Title: Organic acids and bile acids in mouse liver after acute or repeated carbon tetrachloride injection (negative ion mode)

Mice were injected intraperitoneally three times a week over four weeks with olive oil or with carbon tetrachloride (CCl4) dissolved in olive oil, and livers were collected 24 hours after the final injection. Chronic groups received 1%, 5% or 10% CCl4 at each injection. Acute groups received only olive oil until a single 1% or 5% CCl4 dose at the twelfth injection. CCl4 is a classic hepatotoxin whose radical metabolite causes acute hepatocyte necrosis and, with repeated exposure, fibrosis.

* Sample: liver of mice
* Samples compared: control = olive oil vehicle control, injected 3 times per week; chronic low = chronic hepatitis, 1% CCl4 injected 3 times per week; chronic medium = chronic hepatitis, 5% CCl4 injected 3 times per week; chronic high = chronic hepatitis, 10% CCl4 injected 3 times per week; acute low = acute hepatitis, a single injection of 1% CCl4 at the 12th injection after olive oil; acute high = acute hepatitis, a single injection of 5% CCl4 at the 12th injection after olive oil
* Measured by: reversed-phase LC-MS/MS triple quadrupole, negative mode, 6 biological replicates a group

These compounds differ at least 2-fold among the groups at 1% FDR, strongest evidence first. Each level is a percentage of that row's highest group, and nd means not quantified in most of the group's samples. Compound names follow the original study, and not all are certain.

Name,control,chronic low,chronic medium,chronic high,acute low,acute high
Citraconic acid,8,38,100,56,42,86
Glucose 6-phosphate,43,70,87,100,29,26
Malic acid,29,57,75,88,68,100
Allantoin,26,38,41,63,52,100
Taurochenodeoxycholic acid,100,39,30,32,74,66
Tauroursodeoxycholic acid,100,37,32,30,71,63
Taurodeoxycholic acid,100,40,31,32,74,66
Glutaric acid,36,66,62,72,100,47
Isocitric acid,33,56,67,61,76,100
Citric acid,39,52,65,57,73,100
Malonic acid,100,70,79,48,79,99
Azelaic acid,100,77,56,47,62,67

The taurine-conjugated bile acids taurochenodeoxycholic, tauroursodeoxycholic and taurodeoxycholic acid peak in vehicle-treated livers. They drop to about a third of that level after repeated CCl4 and fall less after a single dose. The TCA cycle intermediates citrate, isocitrate and malate and the purine oxidation product allantoin are highest after the single 5% dose, whereas glucose 6-phosphate is lowest in both acute groups.